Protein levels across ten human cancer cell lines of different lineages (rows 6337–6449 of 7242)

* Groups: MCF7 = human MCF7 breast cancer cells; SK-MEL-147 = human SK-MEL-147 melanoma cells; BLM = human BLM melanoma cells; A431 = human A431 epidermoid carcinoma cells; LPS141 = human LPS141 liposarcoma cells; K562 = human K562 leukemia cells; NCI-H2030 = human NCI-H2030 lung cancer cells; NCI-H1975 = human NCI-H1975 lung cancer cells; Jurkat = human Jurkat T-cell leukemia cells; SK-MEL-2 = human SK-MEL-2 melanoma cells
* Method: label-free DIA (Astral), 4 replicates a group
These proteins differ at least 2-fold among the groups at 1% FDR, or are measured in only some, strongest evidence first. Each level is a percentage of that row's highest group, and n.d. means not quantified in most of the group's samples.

| gene name | accession | name | MCF7 | SK-MEL-147 | BLM | A431 | LPS141 | K562 | NCI-H2030 | NCI-H1975 | Jurkat | SK-MEL-2 |
| --- | --- | --- | --- | --- | --- | --- | --- | --- | --- | --- | --- | --- |
| RPL37A | P61513 | Large ribosomal subunit protein eL43 | 36 | 57 | 39 | 78 | 44 | 100 | 41 | 51 | 39 | 38 |
| NEO1 | Q92859 | Neogenin | 34 | n.d. | n.d. | 45 | 48 | n.d. | n.d. | n.d. | 100 | 66 |
| ADAT1 | Q9BUB4 | tRNA-specific adenosine deaminase 1 | 50 | 100 | 25 | 36 | 50 | 43 | 90 | 55 | 49 | 100 |
| CASP10 | Q92851 | Caspase-10 | n.d. | n.d. | n.d. | 90 | n.d. | 100 | 66 | 44 | 45 | n.d. |
| C6orf89 | Q6UWU4 | Bombesin receptor-activated protein C6orf89 | 100 | 48 | 28 | 30 | 58 | 53 | 28 | 38 | 48 | 31 |
| ZWILCH | Q9H900 | Protein zwilch homolog | 61 | 75 | 100 | 77 | 82 | 62 | 71 | 47 | 60 | 80 |
| VPS37C | A5D8V6 | Vacuolar protein sorting-associated protein 37C | 100 | 40 | 20 | 38 | 56 | 54 | n.d. | n.d. | n.d. | n.d. |
| SDC1 | P18827 | Syndecan-1 | 85 | 47 | 74 | 72 | 56 | n.d. | 100 | 40 | n.d. | n.d. |
| RAD51D | O75771 | DNA repair protein RAD51 homolog 4 | 49 | n.d. | 68 | 55 | 25 | 63 | 100 | 73 | 64 | 75 |
| ZFTRAF1 | P0DTL6 | Zinc finger TRAF-type-containing protein 1 | 100 | n.d. | 74 | 68 | 65 | 42 | 78 | 54 | 46 | 55 |
| SLFN11 | Q7Z7L1 | Schlafen family member 11 | n.d. | 100 | 87 | 59 | 62 | n.d. | n.d. | n.d. | 60 | n.d. |
| ZNHIT3 | Q15649 | Zinc finger HIT domain-containing protein 3 | 41 | 81 | 70 | 48 | 52 | 30 | 52 | 30 | 100 | 51 |
| EVI2B | P34910 | Protein EVI2B | n.d. | n.d. | 44 | n.d. | 41 | 29 | n.d. | 100 | 43 | 44 |
| NIN | Q8N4C6 | Ninein | n.d. | 38 | 38 | n.d. | 31 | n.d. | 49 | 100 | 87 | 50 |
| ENTPD5 | O75356 | Nucleoside diphosphate phosphatase ENTPD5 | 100 | n.d. | n.d. | 53 | 36 | 32 | 90 | 71 | 31 | 33 |
| PHF5A | Q7RTV0 | PHD finger-like domain-containing protein 5A | 45 | 77 | 68 | 69 | 68 | 92 | 80 | 60 | 100 | 94 |
| IRF9 | Q00978 | Interferon regulatory factor 9 | 46 | 57 | n.d. | 42 | 45 | n.d. | 100 | 47 | n.d. | 48 |
| NCAPG2 | Q86XI2 | Condensin-2 complex subunit G2 | 48 | 77 | 100 | 69 | 72 | 64 | 75 | 73 | 78 | 80 |
| AURKAIP1 | Q9NWT8 | Small ribosomal subunit protein mS38 | 85 | 56 | 100 | 50 | 74 | 79 | 86 | 49 | 34 | 75 |
| ILRUN | Q9H6K1 | Protein ILRUN | 62 | 40 | 41 | 86 | 68 | 100 | 64 | 92 | 58 | 59 |
| CASZ1 | Q86V15 | Zinc finger protein castor homolog 1 | 100 | n.d. | 18 | n.d. | n.d. | n.d. | n.d. | 44 | n.d. | n.d. |
| MRPS14 | O60783 | Small ribosomal subunit protein uS14m | 100 | 57 | 90 | 70 | 51 | 99 | 81 | 48 | 82 | 68 |
| TTC8 | Q8TAM2 | Tetratricopeptide repeat protein 8 | n.d. | 54 | n.d. | 62 | 28 | n.d. | 54 | n.d. | 47 | 100 |
| CNKSR1 | Q969H4 | Connector enhancer of kinase suppressor of ras 1 | 65 | n.d. | n.d. | 100 | n.d. | n.d. | n.d. | 33 | n.d. | n.d. |
| CHST7 | Q9NS84 | Carbohydrate sulfotransferase 7 | 25 | 35 | 63 | 65 | 38 | n.d. | 53 | 100 | 40 | n.d. |
| UBXN8 | O00124 | UBX domain-containing protein 8 | 49 | 86 | 50 | 57 | 88 | 40 | 74 | 74 | 75 | 100 |
| EEF1AKMT4/EEF1AKMT4-ECE2 | P0DPD7 | EEF1A lysine methyltransferase 4 | 69 | 23 | 21 | 100 | 27 | 61 | 27 | 26 | 54 | 46 |
| SMPDL3A | Q92484 | Cyclic GMP-AMP phosphodiesterase SMPDL3A | 52 | n.d. | n.d. | n.d. | 33 | n.d. | n.d. | n.d. | n.d. | 100 |
| UBAP1 | Q9NZ09 | Ubiquitin-associated protein 1 | 64 | 74 | 100 | 53 | 64 | 35 | 39 | 67 | 59 | 83 |
| STN1 | Q9H668 | CST complex subunit STN1 | 63 | n.d. | 35 | 45 | 33 | 39 | 100 | 62 | 93 | 32 |
| MTERF4 | Q7Z6M4 | Transcription termination factor 4, mitochondrial | 100 | 74 | 98 | 54 | 61 | 43 | 52 | 82 | 49 | 79 |
| CADPS2 | Q86UW7 | Calcium-dependent secretion activator 2 | 100 | n.d. | n.d. | n.d. | 27 | n.d. | n.d. | n.d. | n.d. | 58 |
| N4BP2 | Q86UW6 | NEDD4-binding protein 2 | 40 | n.d. | n.d. | n.d. | 47 | 87 | 61 | 46 | 100 | 36 |
| RRP7A | Q9Y3A4 | Ribosomal RNA-processing protein 7 homolog A | 36 | 76 | 86 | 64 | 54 | 31 | 74 | 59 | 83 | 100 |
| RAB6B | Q9NRW1 | Ras-related protein Rab-6B | 54 | n.d. | 47 | n.d. | 89 | 60 | 68 | n.d. | 32 | 100 |
| HKDC1 | Q2TB90 | Hexokinase HKDC1 | n.d. | n.d. | n.d. | n.d. | n.d. | n.d. | 31 | 100 | n.d. | n.d. |
| NDUFAF3 | Q9BU61 | NADH dehydrogenase [ubiquinone] 1 alpha subcomplex assembly factor 3 | 33 | 59 | 76 | 34 | 79 | 98 | 64 | 60 | 100 | 80 |
| CSPP1 | Q1MSJ5 | Centrosome and spindle pole-associated protein 1 | n.d. | 41 | 34 | 37 | 49 | 50 | 39 | 59 | 100 | 34 |
| CIAO3 | Q9H6Q4 | Cytosolic iron-sulfur assembly component 3 | 100 | 20 | 25 | 31 | 47 | 41 | 39 | 24 | 28 | 58 |
| MEGF8 | Q7Z7M0 | Multiple epidermal growth factor-like domains protein 8 | n.d. | 35 | 43 | 55 | 100 | 23 | 45 | n.d. | n.d. | 35 |
| TCEANC2 | Q96MN5 | Transcription elongation factor A N-terminal and central domain-containing protein 2 | 36 | 95 | 38 | 32 | 77 | 31 | 32 | 29 | 100 | 59 |
| SMIM26 | A0A096LP01 | Small integral membrane protein 26 | 75 | 67 | 100 | 82 | 67 | 34 | 59 | 59 | 45 | 48 |
| MTMR10 | Q9NXD2 | Myotubularin-related protein 10 | 40 | 83 | 50 | 100 | 91 | n.d. | 87 | 89 | 51 | 97 |
| GALNT4 | Q8N4A0 | Polypeptide N-acetylgalactosaminyltransferase 4 | 100 | 27 | 44 | 49 | 48 | 37 | 51 | 49 | n.d. | 31 |
| TMEM179B | Q7Z7N9 | Transmembrane protein 179B | 70 | 100 | 55 | n.d. | n.d. | 36 | 30 | 29 | 29 | 60 |
| MTMR4 | Q9NYA4 | Phosphatidylinositol-3,5-bisphosphate 3-phosphatase MTMR4 | 100 | 35 | 50 | 46 | 37 | 27 | 39 | 39 | 57 | 40 |
| PLEKHA7 | Q6IQ23 | Pleckstrin homology domain-containing family A member 7 | 100 | n.d. | n.d. | 54 | n.d. | n.d. | n.d. | 34 | 98 | 88 |
| NBEA | Q8NFP9 | Neurobeachin | 100 | 56 | 36 | n.d. | 46 | n.d. | n.d. | n.d. | n.d. | 41 |
| CHMP6 | Q96FZ7 | Charged multivesicular body protein 6 | 52 | 43 | 69 | 51 | 100 | 49 | 47 | 43 | 66 | 48 |
| SENP2 | Q9HC62 | Sentrin-specific protease 2 | 57 | 48 | 54 | 98 | 47 | 32 | 35 | 79 | 100 | 68 |
| SUDS3 | Q9H7L9 | Sin3 histone deacetylase corepressor complex component SDS3 | 87 | 66 | 59 | 54 | 85 | 58 | 47 | 59 | 100 | 68 |
| PCGF6 | Q9BYE7 | Polycomb group RING finger protein 6 | 45 | 60 | 42 | 67 | 64 | 61 | 71 | 100 | 58 | 61 |
| APBB1 | O00213 | Amyloid beta precursor protein binding family B member 1 | n.d. | 55 | 88 | n.d. | 38 | n.d. | 86 | 52 | n.d. | 100 |
| CGB2/CGB1/CGB3/… | Q6NT52 | Choriogonadotropin subunit beta variant 2 | n.d. | 100 | 23 | n.d. | n.d. | n.d. | n.d. | n.d. | n.d. | n.d. |
| PRKCH | P24723 | Protein kinase C eta type | 46 | 49 | n.d. | 31 | 28 | n.d. | n.d. | n.d. | 100 | n.d. |
| TNFRSF6B | O95407 | Tumor necrosis factor receptor superfamily member 6B | n.d. | n.d. | n.d. | n.d. | n.d. | n.d. | 100 | 22 | n.d. | n.d. |
| CLCN2 | P51788 | Chloride channel protein 2 | 29 | 86 | 54 | 47 | 100 | n.d. | 46 | 57 | n.d. | 81 |
| HNRNPH1 | P31943 | Heterogeneous nuclear ribonucleoprotein H | 55 | 62 | 60 | 83 | 100 | 92 | 60 | 45 | 80 | 57 |
| TMEM223 | A0PJW6 | Transmembrane protein 223 | 65 | 100 | 94 | 77 | 58 | 48 | 67 | 60 | 52 | 72 |
| SDHAF3 | Q9NRP4 | Succinate dehydrogenase assembly factor 3, mitochondrial | n.d. | 29 | 44 | 49 | 41 | 100 | 64 | 43 | 54 | 47 |
| SRSF4 | Q08170 | Serine/arginine-rich splicing factor 4 | 51 | 42 | 64 | 66 | 100 | 89 | 59 | 44 | 59 | 39 |
| AREL1 | O15033 | Apoptosis-resistant E3 ubiquitin protein ligase 1 | 81 | 61 | 65 | 83 | 44 | n.d. | 100 | 47 | 42 | 78 |
| PUSL1 | Q8N0Z8 | tRNA pseudouridine synthase-like 1 | 63 | 18 | 65 | 33 | 34 | 100 | n.d. | n.d. | 49 | 31 |
| PHETA1 | Q8N4B1 | Sesquipedalian-1 | 91 | 100 | 58 | 97 | 80 | 86 | 64 | 73 | 36 | n.d. |
| SELENON | Q9NZV5 | Selenoprotein N | 35 | 94 | 100 | 82 | 85 | 38 | 54 | 71 | n.d. | 77 |
| NR0B1 | P51843 | Nuclear receptor subfamily 0 group B member 1 | n.d. | n.d. | n.d. | n.d. | n.d. | n.d. | 100 | n.d. | n.d. | 33 |
| RWDD4 | Q6NW29 | RWD domain-containing protein 4 | 47 | 74 | 55 | 37 | 67 | 100 | 27 | 65 | 100 | 65 |
| AASDH | Q4L235 | Beta-alanine-activating enzyme | n.d. | 38 | 32 | 100 | n.d. | 60 | n.d. | 35 | n.d. | 45 |
| H1-3 | P16402 | Histone H1.3 | 55 | 31 | 75 | 88 | 58 | 23 | n.d. | 53 | 100 | n.d. |
| GARS1 | P41250 | Glycine--tRNA ligase | 43 | 43 | 77 | 54 | 78 | 100 | 43 | 54 | 73 | 88 |
| TAF10 | Q12962 | Transcription initiation factor TFIID subunit 10 | 57 | 74 | 90 | 100 | 44 | 88 | 87 | 77 | 75 | 68 |
| IFT88 | Q13099 | Intraflagellar transport protein 88 homolog | n.d. | 47 | 80 | 100 | n.d. | 54 | 75 | 34 | 58 | 47 |
| CKAP2L | Q8IYA6 | Cytoskeleton-associated protein 2-like | n.d. | 83 | 100 | 65 | 86 | 73 | 57 | 45 | 69 | 45 |
| EIF4E | P06730 | Eukaryotic translation initiation factor 4E | 70 | 68 | 92 | 50 | 70 | 100 | 56 | 59 | 70 | 76 |
| CERCAM | Q5T4B2 | Inactive glycosyltransferase 25 family member 3 | 100 | 68 | 46 | 34 | 68 | n.d. | 92 | 70 | n.d. | 50 |
| VEZF1 | Q14119 | Vascular endothelial zinc finger 1 | 100 | 63 | 78 | 72 | 89 | 64 | 39 | 43 | 49 | 70 |
| MPV17L2 | Q567V2 | Mpv17-like protein 2 | 71 | 37 | 35 | 53 | 100 | 43 | 38 | 80 | 86 | 35 |
| INPP5A | Q14642 | Inositol polyphosphate-5-phosphatase A | 100 | 85 | 51 | 49 | 67 | 41 | 47 | 75 | n.d. | 68 |
| ZNF644 | Q9H582 | Zinc finger protein 644 | 51 | 100 | 100 | 99 | 82 | 35 | 58 | 71 | 74 | 45 |
| B3GNT2 | Q9NY97 | N-acetyllactosaminide beta-1,3-N-acetylglucosaminyltransferase 2 | 90 | 37 | n.d. | 99 | 35 | 100 | 54 | 47 | 75 | 67 |
| KRCC1 | Q9NPI7 | Lysine-rich coiled-coil protein 1 | 69 | n.d. | 49 | 33 | 100 | n.d. | n.d. | 73 | 52 | n.d. |
| TSTD1 | Q8NFU3 | Thiosulfate:glutathione sulfurtransferase | 44 | n.d. | n.d. | 50 | n.d. | n.d. | 100 | n.d. | n.d. | n.d. |
| STEAP1 | Q9UHE8 | STEAP1 protein | n.d. | n.d. | 62 | n.d. | 60 | n.d. | 35 | 100 | n.d. | 34 |
| MICU1 | Q9BPX6 | Calcium uptake protein 1, mitochondrial | 82 | 54 | 75 | 64 | 41 | 56 | 39 | 100 | 38 | 59 |
| GEN1 | Q17RS7 | Flap endonuclease GEN homolog 1 | 59 | 80 | 51 | 100 | 69 | 67 | n.d. | 69 | 74 | 44 |
| CWC15 | Q9P013 | Spliceosome-associated protein CWC15 homolog | 57 | 58 | 77 | 53 | 57 | 88 | 60 | 87 | 100 | 44 |
| DPH7 | Q9BTV6 | Diphthine methyltransferase | 86 | 30 | 64 | 48 | 33 | 53 | 62 | 74 | 100 | 77 |
| MCM8 | Q9UJA3 | DNA helicase MCM8 | n.d. | 100 | 44 | 48 | 54 | 35 | 34 | 38 | 40 | 42 |
| GLMP | Q8WWB7 | Glycosylated lysosomal membrane protein | n.d. | 45 | 74 | 35 | n.d. | 38 | 43 | 27 | n.d. | 100 |
| TXN2 | Q99757 | Thioredoxin, mitochondrial | 100 | 47 | 58 | 48 | 49 | 87 | 91 | 71 | 39 | 42 |
| PLPP1 | O14494 | Phospholipid phosphatase 1 | 72 | n.d. | n.d. | 35 | 44 | n.d. | 45 | 100 | n.d. | 95 |
| ALG6 | Q9Y672 | Dolichyl pyrophosphate Man9GlcNAc2 alpha-1,3-glucosyltransferase | 65 | 78 | 59 | 44 | 94 | 41 | 66 | 75 | 100 | 70 |
| PCDH7 | O60245 | Protocadherin-7 | n.d. | n.d. | n.d. | n.d. | n.d. | n.d. | 100 | 50 | n.d. | 35 |
| GORAB | Q5T7V8 | RAB6-interacting golgin | n.d. | 33 | 48 | 74 | 71 | 48 | 58 | 50 | 66 | 100 |
| PCMTD1 | Q96MG8 | Protein-L-isoaspartate O-methyltransferase domain-containing protein 1 | 95 | n.d. | 60 | 77 | n.d. | 29 | 57 | n.d. | n.d. | 100 |
| DERL2 | Q9GZP9 | Derlin-2 | 100 | 65 | 83 | 40 | 74 | 19 | 79 | 76 | 70 | 49 |
| FHIP1B | Q8N612 | FHF complex subunit HOOK-interacting protein 1B | 43 | 83 | 94 | 97 | 43 | 61 | 59 | 86 | 68 | 100 |
| BEND3 | Q5T5X7 | BEN domain-containing protein 3 | 65 | 76 | 79 | 90 | 100 | 62 | 53 | 74 | 79 | 49 |
| USF1 | P22415 | Upstream stimulatory factor 1 | 46 | 100 | 45 | 37 | 91 | 45 | 44 | 69 | 60 | 43 |
| MARVELD2 | Q8N4S9 | MARVEL domain-containing protein 2 | 100 | n.d. | n.d. | 91 | n.d. | n.d. | 28 | 47 | n.d. | n.d. |
| NDUFB1 | O75438 | NADH dehydrogenase [ubiquinone] 1 beta subcomplex subunit 1 | 75 | 38 | 51 | 57 | n.d. | 27 | 100 | 46 | 30 | 46 |
| TCHP | Q9BT92 | Trichoplein keratin filament-binding protein | n.d. | 51 | 50 | 87 | 43 | 58 | n.d. | 57 | 100 | 51 |
| PFDN5 | Q99471 | Prefoldin subunit 5 | 52 | 77 | 75 | 61 | 67 | 77 | 100 | 79 | 46 | 43 |
| PPP1R35 | Q8TAP8 | Protein phosphatase 1 regulatory subunit 35 | 45 | 43 | 26 | 55 | 27 | 100 | 62 | 35 | 56 | 29 |
| RAB11A | P62491 | Ras-related protein Rab-11A | 100 | 43 | 34 | 67 | 43 | 29 | 67 | 42 | 49 | 80 |
| GEMIN8 | Q9NWZ8 | Gem-associated protein 8 | 49 | 33 | 26 | 83 | 32 | 52 | 63 | 54 | 100 | 46 |
| ARMCX4 | Q5H9R4 | Armadillo repeat-containing X-linked protein 4 | n.d. | 100 | 51 | n.d. | 64 | n.d. | n.d. | n.d. | n.d. | 33 |
| SMARCD3 | Q6STE5 | SWI/SNF-related matrix-associated actin-dependent regulator of chromatin subfamily D member 3 | n.d. | 100 | 69 | n.d. | 47 | 31 | n.d. | 39 | n.d. | n.d. |
| RNF149 | Q8NC42 | E3 ubiquitin-protein ligase RNF149 | 100 | 74 | 90 | 95 | 49 | 50 | 73 | 43 | 75 | 98 |
| BANP | Q8N9N5 | Protein BANP | 87 | 64 | 54 | 66 | 100 | 70 | 49 | 66 | 86 | 45 |
| GPAA1 | O43292 | GPI-anchor transamidase component GPAA1 | 85 | 92 | 64 | 83 | 87 | 57 | 83 | 72 | 50 | 100 |
| TESC | Q96BS2 | Calcineurin B homologous protein 3 | n.d. | n.d. | n.d. | n.d. | n.d. | 91 | n.d. | n.d. | 100 | 29 |
| LIAT1 | Q6ZQX7 | Protein LIAT1 | 29 | n.d. | n.d. | n.d. | n.d. | n.d. | 29 | 93 | 100 | n.d. |